**Protein levels across mouse oocyte maturation and pre-implantation development, from germinal vesicle oocyte to blastocyst (1 to 255 of 511)**

Mouse oocytes at the germinal vesicle and metaphase II stages, along with embryos from the 1-cell to the blastocyst stage, had their zona pellucida removed with acidic Tyrode's solution. Pooled oocytes or embryos from each stage were then analysed by label-free proteomics. Over this period the embryo first relies on proteins stored in the oocyte, then activates its own genome around the 2-cell stage. It forms the trophectoderm and inner cell mass by the blastocyst.

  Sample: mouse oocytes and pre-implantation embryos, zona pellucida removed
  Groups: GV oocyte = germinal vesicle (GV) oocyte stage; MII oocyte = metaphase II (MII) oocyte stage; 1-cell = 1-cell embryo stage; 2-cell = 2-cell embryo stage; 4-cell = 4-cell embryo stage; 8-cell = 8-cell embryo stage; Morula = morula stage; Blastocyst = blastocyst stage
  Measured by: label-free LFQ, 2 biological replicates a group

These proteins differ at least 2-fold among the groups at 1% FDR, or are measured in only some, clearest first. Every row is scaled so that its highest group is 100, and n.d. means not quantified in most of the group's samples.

gene	protein id	name	GV oocyte	MII oocyte	1-cell	2-cell	4-cell	8-cell	Morula	Blastocyst
Ybx2	Q9Z2C8	Y-box-binding protein 2	100	39	25	1	<1	<1	1	3
Snrnp200	Q6P4T2	U5 small nuclear ribonucleoprotein 200 kDa helicase	n.d.	<1	<1	<1	<1	2	9	100
Dhx9	O70133	ATP-dependent RNA helicase A	<1	<1	<1	n.d.	1	5	21	100
Hnrnpu	Q8VEK3	Heterogeneous nuclear ribonucleoprotein U	n.d.	<1	<1	2	5	6	23	100
Krt18	P05784	Keratin, type I cytoskeletal 18	n.d.	n.d.	n.d.	n.d.	n.d.	n.d.	<1	100
Trim28	Q62318	Transcription intermediary factor 1-beta	<1	5	7	8	9	12	31	100
Bcl2l10	Q9Z0F3	Bcl-2-like protein 10	<1	42	68	100	88	77	59	23
Ddx5	Q61656	Probable ATP-dependent RNA helicase DDX5	n.d.	<1	n.d.	2	5	5	27	100
Hprt1	P00493	Hypoxanthine-guanine phosphoribosyltransferase	n.d.	n.d.	n.d.	1	6	10	62	100
Pdia4	P08003	Protein disulfide-isomerase A4	91	100	92	74	36	22	2	27
Hist1h2bp/H2bc12/H2bc3/…	Q8CGP2	Histone H2B type 1-P	2	2	2	4	7	9	26	100
Rpl4	Q9D8E6	Large ribosomal subunit protein uL4	<1	n.d.	n.d.	n.d.	n.d.	1	23	100
Npm1	Q61937	Nucleophosmin	n.d.	n.d.	2	3	6	8	33	100
Hnrnpab	Q99020	Heterogeneous nuclear ribonucleoprotein A/B	3	3	4	5	15	18	46	100
H1-2	P15864	Histone H1.2	n.d.	n.d.	n.d.	n.d.	n.d.	<1	16	100
H4c1	P62806	Histone H4	3	3	3	5	7	9	29	100
Ddx21	Q9JIK5	Nucleolar RNA helicase 2	n.d.	n.d.	n.d.	n.d.	<1	2	34	100
Lamb1	P02469	Laminin subunit beta-1	30	100	95	<1	n.d.	n.d.	n.d.	<1
H3c2/H3c1	P84228	Histone H3.2	<1	<1	1	1	5	3	19	100
Lsm14b	Q8CGC4	Protein LSM14 homolog B	100	52	67	3	2	1	n.d.	n.d.
Hyou1	Q9JKR6	Hypoxia up-regulated protein 1	100	97	100	61	22	14	2	16
Sfpq	Q8VIJ6	Splicing factor, proline- and glutamine-rich	2	3	3	2	3	4	31	100
Sptan1	P16546	Spectrin alpha chain, non-erythrocytic 1	2	2	1	4	3	10	50	100
Ncl	P09405	Nucleolin	5	6	6	5	12	12	38	100
Hnrnpd	Q60668	Heterogeneous nuclear ribonucleoprotein D0	5	4	5	5	9	10	23	100
Nub1	P54729	NEDD8 ultimate buster 1	8	8	5	2	11	20	82	100
Pa2g4	P50580	Proliferation-associated protein 2G4	3	2	1	1	11	15	54	100
Alpg	P24823	Alkaline phosphatase, germ cell type	n.d.	n.d.	n.d.	n.d.	3	5	31	100
Ddx6	P54823	Probable ATP-dependent RNA helicase DDX6	100	92	81	10	5	4	4	7
Astl	Q6HA09	Astacin-like metalloendopeptidase	100	95	12	14	13	10	6	3
Eif3a	P23116	Eukaryotic translation initiation factor 3 subunit A	8	6	5	4	9	13	39	100
Hist1h2af/H2ac12/H2ac15/…	Q8CGP5	Histone H2A type 1-F	4	5	6	7	12	17	42	100
Sf3b1	Q99NB9	Splicing factor 3B subunit 1	1	4	3	2	3	3	23	100
Tpr	F6ZDS4	Nucleoprotein TPR	<1	4	3	1	4	7	31	100
Hnrnpk	P61979	Heterogeneous nuclear ribonucleoprotein K	1	4	7	6	9	9	26	100
Rps17	P63276	Small ribosomal subunit protein eS17	13	10	9	4	10	10	43	100
Lmnb1	P14733	Lamin-B1	<1	n.d.	1	2	1	2	26	100
Rpl6	P47911	Large ribosomal subunit protein eL6	9	7	4	1	4	4	33	100
Tbc1d15	Q9CXF4	TBC1 domain family member 15	5	39	66	100	93	82	61	18
Rpl5	P47962	Large ribosomal subunit protein uL18	18	13	10	5	9	10	43	100
Syncrip	Q7TMK9	Heterogeneous nuclear ribonucleoprotein Q	3	3	4	n.d.	6	6	56	100
Set	Q9EQU5	Protein SET	n.d.	n.d.	n.d.	n.d.	3	4	40	100
Ctnna1	P26231	Catenin alpha-1	4	4	6	6	4	3	13	100
Sf3b3	Q921M3	Splicing factor 3B subunit 3	7	4	4	4	4	8	22	100
Serbp1	Q9CY58	SERPINE1 mRNA-binding protein 1	9	6	4	3	7	6	28	100
Hnrnpc	Q9Z204	Heterogeneous nuclear ribonucleoproteins C1/C2	n.d.	5	9	11	11	11	32	100
Rplp2	P99027	Large ribosomal subunit protein P2	9	8	6	5	8	9	27	100
Ptbp1	P17225	Polypyrimidine tract-binding protein 1	n.d.	n.d.	n.d.	2	7	7	37	100
Myh10	Q61879	Myosin-10	1	<1	<1	1	3	2	3	100
Prpf8	Q99PV0	Pre-mRNA-processing-splicing factor 8	4	4	5	3	3	5	16	100
Kbtbd8	Q3UQV5	Kelch repeat and BTB domain-containing protein 8	45	80	85	100	93	91	53	9
Oas1d	Q8VI95	Inactive 2'-5'-oligoadenylate synthase 1D	54	92	100	89	51	50	21	6
Gyg1	Q9R062	Glycogenin-1	89	91	86	100	85	71	13	2
Atl1	Q8BH66	Atlastin-1	75	88	92	100	92	90	39	6
Usp19	Q3UJD6	Ubiquitin carboxyl-terminal hydrolase 19	4	100	87	n.d.	n.d.	n.d.	n.d.	3
Usp15	Q8R5H1	Ubiquitin carboxyl-terminal hydrolase 15	85	100	98	72	51	56	33	6
Rps3a	P97351	Small ribosomal subunit protein eS1	17	17	13	7	10	11	41	100
Ap2a2	P17427	AP-2 complex subunit alpha-2	7	8	10	5	8	8	15	100
Ptbp2	Q91Z31	Polypyrimidine tract-binding protein 2	100	87	67	24	17	16	13	3
Hnrnpl	Q8R081	Heterogeneous nuclear ribonucleoprotein L	2	n.d.	n.d.	n.d.	3	6	23	100
Rpl10a	P53026	Large ribosomal subunit protein uL1	17	12	13	7	11	13	52	100
Eif4g1	Q6NZJ6	Eukaryotic translation initiation factor 4 gamma 1	26	25	24	7	16	18	51	100
Pdia3	P27773	Protein disulfide-isomerase A3	96	100	90	68	35	27	10	19
Rpl14	Q9CR57	Large ribosomal subunit protein eL14	14	11	11	6	8	9	50	100
Rps9	Q6ZWN5	Small ribosomal subunit protein uS4	5	6	5	2	3	2	35	100
Rps13	P62301	Small ribosomal subunit protein uS15	21	18	15	8	13	16	44	100
Rpsa	P14206	Small ribosomal subunit protein uS2	22	16	16	9	10	14	48	100
Tacc3	Q9JJ11	Transforming acidic coiled-coil-containing protein 3	100	73	50	42	37	30	21	5
Nme1	P15532	Nucleoside diphosphate kinase A	9	8	9	9	14	21	66	100
Rps3	P62908	Small ribosomal subunit protein uS3	18	15	14	8	11	11	43	100
Rps16	P14131	Small ribosomal subunit protein uS9	17	16	14	7	9	13	48	100
Kars1	Q99MN1	Lysine--tRNA ligase	3	6	n.d.	6	16	19	49	100
Atg16l1	Q8C0J2	Autophagy-related protein 16-1	83	100	83	84	94	92	65	6
Rpl35a	O55142	Large ribosomal subunit protein eL33	11	10	8	6	11	13	35	100
Nsun2	Q1HFZ0	RNA cytosine C(5)-methyltransferase NSUN2	n.d.	3	n.d.	n.d.	2	2	46	100
Ipo7	Q9EPL8	Importin-7	7	7	7	9	17	28	70	100
Rbpms2	Q8VC52	RNA-binding protein with multiple splicing 2	100	11	5	n.d.	n.d.	n.d.	n.d.	6
Msh2	P43247	DNA mismatch repair protein Msh2	n.d.	4	5	8	4	8	24	100
Eif3d	O70194	Eukaryotic translation initiation factor 3 subunit D	4	n.d.	4	n.d.	n.d.	5	42	100
Usp9x	P70398	Ubiquitin carboxyl-terminal hydrolase 9X	88	96	96	100	90	84	39	10
Hspa4l	P48722	Heat shock 70 kDa protein 4L	80	76	86	96	100	99	82	6
Rack1	P68040	Small ribosomal subunit protein RACK1	17	13	14	9	9	11	44	100
Hnrnpa1	P49312	Heterogeneous nuclear ribonucleoprotein A1	11	9	10	10	15	19	43	100
Fasn	P19096	Fatty acid synthase	6	7	7	n.d.	4	9	100	63
Tagln2	Q9WVA4	Transgelin-2	n.d.	n.d.	n.d.	n.d.	n.d.	n.d.	2	100
Eftud2	O08810	116 kDa U5 small nuclear ribonucleoprotein component	3	6	6	3	3	5	17	100
Psap	Q61207	Prosaposin	n.d.	3	n.d.	n.d.	n.d.	n.d.	9	100
Ddx39a	Q8VDW0	ATP-dependent RNA helicase DDX39A	n.d.	n.d.	n.d.	n.d.	2	4	22	100
Mybbp1a	Q7TPV4	Myb-binding protein 1A	n.d.	n.d.	n.d.	n.d.	n.d.	1	29	100
Rps8	P62242	Small ribosomal subunit protein eS8	19	12	12	6	13	11	53	100
Myo5b	P21271	Unconventional myosin-Vb	100	94	70	73	59	63	18	7
Rpl23a	P62751	Large ribosomal subunit protein uL23	19	14	15	7	15	11	59	100
Top2a	Q01320	DNA topoisomerase 2-alpha	n.d.	n.d.	n.d.	n.d.	4	3	35	100
Fbp1	Q9QXD6	Fructose-1,6-bisphosphatase 1	81	100	97	88	94	81	76	7
Rpl13	P47963	Large ribosomal subunit protein eL13	6	3	6	n.d.	n.d.	3	34	100
Rps6	P62754	Small ribosomal subunit protein eS6	11	10	9	n.d.	2	3	23	100
Myo1c	Q9WTI7	Unconventional myosin-Ic	n.d.	n.d.	n.d.	4	2	3	2	100
Lrpprc	Q6PB66	Leucine-rich PPR motif-containing protein, mitochondrial	5	1	n.d.	n.d.	1	1	10	100
Hnrnpa3	Q8BG05	Heterogeneous nuclear ribonucleoprotein A3	16	12	12	11	12	16	36	100
Upf1	Q9EPU0	Regulator of nonsense transcripts 1	84	86	100	n.d.	4	n.d.	17	60
Rcc2	Q8BK67	Protein RCC2	3	3	n.d.	n.d.	n.d.	n.d.	16	100
Rpl27	P61358	Large ribosomal subunit protein eL27	17	12	11	8	13	16	60	100
Mtmr14	Q8VEL2	Phosphatidylinositol-3,5-bisphosphate 3-phosphatase MTMR14	100	70	83	77	73	70	41	13
Rpl30	P62889	Large ribosomal subunit protein eL30	18	14	14	10	9	15	45	100
Dars1	Q922B2	Aspartate--tRNA ligase, cytoplasmic	4	3	2	5	3	4	35	100
Vac14	Q80WQ2	Protein VAC14 homolog	100	65	63	69	61	57	35	4
Rplp0	P14869	Large ribosomal subunit protein uL10	20	14	16	10	13	18	59	100
Rab3d	P35276	Ras-related protein Rab-3D	86	84	100	95	72	61	8	n.d.
U2af1/U2af1l4	Q9D883	Splicing factor U2AF 35 kDa subunit	n.d.	n.d.	11	8	18	16	38	100
Mcm2	P97310	DNA replication licensing factor MCM2	6	14	13	7	14	14	23	100
Hnrnpa2b1	O88569	Heterogeneous nuclear ribonucleoproteins A2/B1	14	11	13	13	17	22	49	100
Cdh1	P09803	Cadherin-1	n.d.	4	10	n.d.	n.d.	n.d.	13	100
Acad9	Q8JZN5	Complex I assembly factor ACAD9, mitochondrial	n.d.	n.d.	n.d.	n.d.	n.d.	4	n.d.	100
Psat1	Q99K85	Phosphoserine aminotransferase	n.d.	n.d.	n.d.	n.d.	n.d.	5	54	100
Pabpc1	P29341	Polyadenylate-binding protein 1	20	16	16	11	19	25	47	100
Rpl9	P51410	Large ribosomal subunit protein uL6	16	16	13	7	10	14	54	100
Pgd	Q9DCD0	6-phosphogluconate dehydrogenase, decarboxylating	10	8	9	12	21	24	43	100
Rps14	P62264	Small ribosomal subunit protein uS11	12	11	8	3	5	7	46	100
Rps23	P62267	Small ribosomal subunit protein uS12	13	13	9	5	10	8	41	100
Farsa	Q8C0C7	Phenylalanine--tRNA ligase alpha subunit	5	14	22	19	31	27	58	100
Rtn4	Q99P72	Reticulon-4	n.d.	6	4	4	4	8	56	100
Calr	P14211	Calreticulin	84	100	83	62	34	26	10	29
H1-1	P43275	Histone H1.1	n.d.	n.d.	n.d.	n.d.	n.d.	4	10	100
Prmt1	Q9JIF0	Protein arginine N-methyltransferase 1	n.d.	7	4	7	8	20	43	100
Ganab	Q8BHN3	Neutral alpha-glucosidase AB	90	100	90	61	37	21	6	56
Rpl11	Q9CXW4	Large ribosomal subunit protein uL5	20	14	15	9	19	15	66	100
Nlrp4e	Q66X19	NACHT, LRR and PYD domains-containing protein 4E	60	91	83	100	72	73	74	7
Cttn	Q60598	Src substrate cortactin	4	n.d.	n.d.	n.d.	n.d.	n.d.	14	100
Pls1	Q3V0K9	Plastin-1	100	94	85	81	79	79	58	12
Rab3gap1	Q80UJ7	Rab3 GTPase-activating protein catalytic subunit	96	100	88	98	71	67	13	n.d.
Vars1	Q9Z1Q9	Valine--tRNA ligase	n.d.	9	n.d.	7	n.d.	6	24	100
Smarca5	Q91ZW3	SWI/SNF-related matrix-associated actin-dependent regulator of chromatin subfamily A member 5	n.d.	n.d.	3	n.d.	10	4	37	100
Tmpo	Q61029	Lamina-associated polypeptide 2, isoforms beta/delta/epsilon/gamma	n.d.	n.d.	n.d.	n.d.	n.d.	n.d.	4	100
Rps19	Q9CZX8	Small ribosomal subunit protein eS19	20	15	18	9	9	17	52	100
Rps11	P62281	Small ribosomal subunit protein uS17	27	23	20	8	13	17	70	100
Gpd1l	Q3ULJ0	Glycerol-3-phosphate dehydrogenase 1-like protein	n.d.	n.d.	n.d.	n.d.	9	13	83	100
Farsb	Q9WUA2	Phenylalanine--tRNA ligase beta subunit	n.d.	8	13	11	13	16	60	100
Rpl7	P14148	Large ribosomal subunit protein uL30	2	8	5	2	n.d.	4	11	100
Rps18	P62270	Small ribosomal subunit protein uS13	27	23	20	8	13	16	59	100
Hsp90ab1	P11499	Heat shock protein HSP 90-beta	19	18	18	15	14	14	58	100
Miox	Q9QXN5	Inositol oxygenase	78	100	77	67	54	48	28	8
Rpl3	P27659	Large ribosomal subunit protein uL3	18	14	11	n.d.	4	11	35	100
Atic	Q9CWJ9	Bifunctional purine biosynthesis protein ATIC	10	8	12	21	29	34	70	100
Cad	B2RQC6	Multifunctional protein CAD	n.d.	n.d.	n.d.	n.d.	n.d.	8	100	97
Rps20	P60867	Small ribosomal subunit protein uS10	21	20	18	9	11	16	45	100
Rpl18a	P62717	Large ribosomal subunit protein eL20	13	10	9	5	9	7	40	100
Khsrp	Q3U0V1	Far upstream element-binding protein 2	n.d.	n.d.	n.d.	n.d.	n.d.	6	27	100
Rps5	P97461	Small ribosomal subunit protein uS7	23	17	17	11	10	13	58	100
Rps12	P63323	Small ribosomal subunit protein eS12	22	15	14	8	7	11	45	100
Pdzk1	Q9JIL4	Na(+)/H(+) exchange regulatory cofactor NHE-RF3	100	96	88	91	85	91	60	11
Rpl13a	P19253	Large ribosomal subunit protein uL13	9	8	6	5	n.d.	4	42	100
Rpl22	P67984	Large ribosomal subunit protein eL22	13	10	8	10	n.d.	n.d.	49	100
Rps25	P62852	Small ribosomal subunit protein eS25	23	18	18	9	12	14	58	100
Rps15a	P62245	Small ribosomal subunit protein uS8	18	17	16	11	9	17	57	100
Rpl12	P35979	Large ribosomal subunit protein uL11	24	21	18	12	16	16	63	100
Dhx15	O35286	ATP-dependent RNA helicase DHX15	n.d.	n.d.	n.d.	n.d.	6	n.d.	30	100
Fubp1	Q91WJ8	Far upstream element-binding protein 1	4	8	8	4	n.d.	n.d.	18	100
Snu13	Q9D0T1	NHP2-like protein 1	9	n.d.	n.d.	n.d.	11	18	43	100
Got1	P05201	Aspartate aminotransferase, cytoplasmic	n.d.	n.d.	n.d.	n.d.	n.d.	n.d.	5	100
Cul3	Q9JLV5	Cullin-3	22	13	10	9	96	100	99	75
Oas1c	Q924S2	Inactive 2'-5' oligoadenylate synthetase 1C	89	91	100	81	64	61	47	19
Hmgb1	P63158	High mobility group protein B1	n.d.	n.d.	4	n.d.	n.d.	10	n.d.	100
Rpl7a	P12970	Large ribosomal subunit protein eL8	5	4	3	n.d.	n.d.	n.d.	22	100
Fmnl3	Q6ZPF4	Formin-like protein 3	100	24	23	19	4	5	n.d.	10
Eif3b	Q8JZQ9	Eukaryotic translation initiation factor 3 subunit B	10	8	9	7	9	12	33	100
Abce1	P61222	ATP-binding cassette sub-family E member 1	6	n.d.	5	n.d.	4	8	15	100
Tardbp	Q921F2	TAR DNA-binding protein 43	10	16	22	16	13	18	42	100
Plat	P11214	Tissue-type plasminogen activator	n.d.	100	8	n.d.	n.d.	n.d.	n.d.	n.d.
Rbmxl1/Rbmx	Q91VM5	RNA binding motif protein, X-linked-like-1	11	8	5	n.d.	11	11	28	100
Eif3c	Q8R1B4	Eukaryotic translation initiation factor 3 subunit C	5	4	6	5	10	13	43	100
Tcl1a	P56280	T-cell leukemia/lymphoma protein 1A	n.d.	59	42	100	41	50	44	8
Glud1	P26443	Glutamate dehydrogenase 1, mitochondrial	12	14	15	13	22	19	28	100
Fbxo15	Q9QZN0	F-box only protein 15	n.d.	n.d.	n.d.	n.d.	10	8	100	98
H2ac20/Hist2h2aa1	Q64523	Histone H2A type 2-C	n.d.	n.d.	8	n.d.	16	n.d.	44	100
Rps28	P62858	Small ribosomal subunit protein eS28	15	16	12	10	9	15	41	100
Rpl8	P62918	Large ribosomal subunit protein uL2	8	n.d.	n.d.	n.d.	n.d.	n.d.	28	100
Rps21	Q9CQR2	Small ribosomal subunit protein eS21	17	8	12	n.d.	15	25	50	100
Tpm3	P21107	Tropomyosin alpha-3 chain	12	n.d.	n.d.	n.d.	n.d.	7	16	100
Rangap1	P46061	Ran GTPase-activating protein 1	n.d.	n.d.	n.d.	n.d.	7	6	21	100
Smc1a	Q9CU62	Structural maintenance of chromosomes protein 1A	n.d.	n.d.	n.d.	n.d.	n.d.	n.d.	6	100
Phgdh	Q61753	D-3-phosphoglycerate dehydrogenase	n.d.	n.d.	n.d.	n.d.	12	16	64	100
Wdr82	Q8BFQ4	WD repeat-containing protein 82	81	100	78	75	56	47	18	7
Eif3l	Q8QZY1	Eukaryotic translation initiation factor 3 subunit L	25	18	17	17	19	24	53	100
Impdh2	P24547	Inosine-5'-monophosphate dehydrogenase 2	25	23	22	21	38	44	100	85
Rpl10/Rpl10l	Q6ZWV3	Large ribosomal subunit protein uL16	17	10	8	n.d.	4	n.d.	55	100
Msh6	P54276	DNA mismatch repair protein Msh6	n.d.	9	9	8	10	10	18	100
Atl3	Q91YH5	Atlastin-3	65	58	62	96	100	54	37	11
Hdlbp	Q8VDJ3	Vigilin	48	20	16	11	6	9	24	100
Ctnnb1	Q02248	Catenin beta-1	n.d.	9	20	10	12	9	19	100
Fbxw15	L7N1X6	F-box/WD repeat-containing protein 15	100	92	80	76	55	51	25	12
Eif3e	P60229	Eukaryotic translation initiation factor 3 subunit E	15	11	n.d.	10	10	13	45	100
Metap2	O08663	Methionine aminopeptidase 2	n.d.	10	10	17	20	27	84	100
Hmgb2	P30681	High mobility group protein B2	29	15	10	n.d.	15	13	37	100
Zp1	Q62005	Zona pellucida sperm-binding protein 1	16	8	31	5	n.d.	n.d.	5	100
Elac2	Q80Y81	Zinc phosphodiesterase ELAC protein 2	10	18	11	n.d.	8	15	36	100
Rps4x	P62702	Small ribosomal subunit protein eS4	21	13	12	7	11	14	53	100
Epcam	Q99JW5	Epithelial cell adhesion molecule	n.d.	n.d.	n.d.	n.d.	n.d.	n.d.	5	100
Got2	P05202	Aspartate aminotransferase, mitochondrial	n.d.	n.d.	n.d.	n.d.	n.d.	n.d.	8	100
Anxa2	P07356	Annexin A2	n.d.	27	n.d.	n.d.	n.d.	n.d.	3	100
Gbe1	Q9D6Y9	1,4-alpha-glucan-branching enzyme	87	77	72	98	100	86	89	10
Rap1gds1	E9Q912	Rap1 GTPase-GDP dissociation stimulator 1	57	72	59	67	81	100	71	11
Mcm6	P97311	DNA replication licensing factor MCM6	6	9	13	6	7	11	24	100
H1-5	P43276	Histone H1.5	n.d.	n.d.	n.d.	n.d.	n.d.	n.d.	12	100
Rab21	P35282	Ras-related protein Rab-21	94	93	99	100	87	86	51	18
Dop1b	Q3UHQ6	Protein DOP1B	100	50	42	24	13	11	n.d.	n.d.
Atp6ap2	Q9CYN9	Renin receptor	79	100	86	67	49	42	22	13
Igf2bp2	Q5SF07	Insulin-like growth factor 2 mRNA-binding protein 2	100	78	61	n.d.	n.d.	n.d.	n.d.	12
U2surp	Q6NV83	U2 snRNP-associated SURP motif-containing protein	n.d.	n.d.	n.d.	n.d.	n.d.	n.d.	6	100
Snrpd2	P62317	Small nuclear ribonucleoprotein Sm D2	15	13	13	11	16	19	32	100
Rps2	P25444	Small ribosomal subunit protein uS5	8	12	4	n.d.	6	7	28	100
Supt5h	O55201	Transcription elongation factor SPT5	n.d.	n.d.	n.d.	n.d.	n.d.	9	36	100
Rpl24	Q8BP67	Large ribosomal subunit protein eL24	21	17	17	n.d.	12	27	74	100
Rps15	P62843	Small ribosomal subunit protein uS19	n.d.	12	n.d.	n.d.	n.d.	n.d.	34	100
Rpl37a	P61514	Large ribosomal subunit protein eL43	14	14	16	n.d.	n.d.	7	57	100
Tpmt	O55060	Thiopurine S-methyltransferase	73	97	67	100	60	81	59	9
Igbp1	Q61249	Immunoglobulin-binding protein 1	100	94	94	81	62	55	26	15
Cpa1	Q7TPZ8	Carboxypeptidase A1	100	97	69	14	n.d.	n.d.	n.d.	n.d.
Rab22a	P35285	Ras-related protein Rab-22A	93	100	92	98	82	60	50	15
Hnrnpf	Q9Z2X1	Heterogeneous nuclear ribonucleoprotein F	11	8	9	9	13	17	41	100
Fbp2	P70695	Fructose-1,6-bisphosphatase isozyme 2	15	20	18	18	18	18	51	100
Snd1	Q78PY7	Staphylococcal nuclease domain-containing protein 1	24	31	34	13	9	14	21	100
Nup155	Q99P88	Nuclear pore complex protein Nup155	n.d.	n.d.	n.d.	n.d.	6	n.d.	17	100
Mcm3	P25206	DNA replication licensing factor MCM3	8	16	18	13	18	23	44	100
Rpl18	P35980	Large ribosomal subunit protein eL18	8	n.d.	5	n.d.	n.d.	n.d.	31	100
Eif3m	Q99JX4	Eukaryotic translation initiation factor 3 subunit M	27	22	21	10	13	20	54	100
Crym	O54983	Ketimine reductase mu-crystallin	81	96	88	85	94	100	83	20
Hsp90aa1	P07901	Heat shock protein HSP 90-alpha	100	86	85	43	20	17	23	44
Ttc9c	Q810A3	Tetratricopeptide repeat protein 9C	100	97	90	85	85	81	54	16
Gnpda2	Q9CRC9	Glucosamine-6-phosphate deaminase 2	90	100	90	96	82	84	65	8
Mcm5	P49718	DNA replication licensing factor MCM5	n.d.	n.d.	n.d.	8	7	28	23	100
Galk1	Q9R0N0	Galactokinase	n.d.	n.d.	10	n.d.	n.d.	10	35	100
Rpl31	P62900	Large ribosomal subunit protein eL31	23	28	26	13	12	18	66	100
Psmd3	P14685	26S proteasome non-ATPase regulatory subunit 3	24	24	25	23	22	29	52	100
Rpl32	P62911	Large ribosomal subunit protein eL32	10	n.d.	n.d.	n.d.	n.d.	n.d.	27	100
Srsf3	P84104	Serine/arginine-rich splicing factor 3	15	13	16	15	21	20	51	100
Eif3i	Q9QZD9	Eukaryotic translation initiation factor 3 subunit I	25	26	24	18	24	26	53	100
Gys1	Q9Z1E4	Glycogen [starch] synthase, muscle	82	74	80	78	100	94	67	10
Galm	Q8K157	Galactose mutarotase	68	88	84	84	100	85	61	14
Dkc1	Q9ESX5	H/ACA ribonucleoprotein complex subunit DKC1	n.d.	n.d.	n.d.	n.d.	n.d.	n.d.	13	100
Psmd12	Q9D8W5	26S proteasome non-ATPase regulatory subunit 12	15	14	18	18	21	22	38	100
Gldc	Q91W43	Glycine dehydrogenase (decarboxylating), mitochondrial	n.d.	n.d.	n.d.	n.d.	8	11	53	100
Hspa5	P20029	Endoplasmic reticulum chaperone BiP	84	100	93	75	60	49	27	51
Spin1	Q61142	Spindlin-1	36	50	54	82	100	100	76	17
Gpd2	Q64521	Glycerol-3-phosphate dehydrogenase, mitochondrial	n.d.	n.d.	n.d.	n.d.	n.d.	n.d.	15	100
Psmc3	O88685	26S proteasome regulatory subunit 6A	14	16	19	14	14	13	25	100
P4hb	P09103	Protein disulfide-isomerase	94	99	100	78	54	41	24	56
Gda	Q9R111	Guanine deaminase	67	71	73	70	79	100	75	14
Vdac1	Q60932	Non-selective voltage-gated ion channel VDAC1	21	21	17	29	25	25	40	100
Pam16	Q9CQV1	Mitochondrial import inner membrane translocase subunit TIM16	99	100	75	32	37	41	14	50
Gstm5	P48774	Glutathione S-transferase Mu 5	81	100	92	87	84	79	64	19
Nudt5	Q9JKX6	ADP-sugar pyrophosphatase	100	82	90	81	79	81	56	25
Myo6	Q64331	Unconventional myosin-VI	100	66	66	70	99	68	70	15
Gmds	Q8K0C9	GDP-mannose 4,6 dehydratase	96	94	94	93	100	90	66	25
Esrp1	Q3US41	Epithelial splicing regulatory protein 1	100	24	8	n.d.	n.d.	n.d.	n.d.	n.d.
Kntc1	Q8C3Y4	Kinetochore-associated protein 1	82	85	100	77	92	69	12	n.d.

Oocyte-stored proteins are highest in oocytes and fall as development proceeds. Ybx2 drops from the germinal vesicle stage onward, the cortical granule protease Astl falls after fertilization, and Lsm14b and Ddx6 decline at the 2-cell stage. Histones, ribosomal proteins and nucleolar proteins such as nucleolin, Npm1, Ddx21 and Dkc1 rise steeply at the morula and blastocyst stages. Keratin 18 appears only late, consistent with the epithelial trophectoderm that forms in the blastocyst. Germ-cell-type alkaline phosphatase, a marker of pluripotent cells, rises sharply at the morula and blastocyst stages.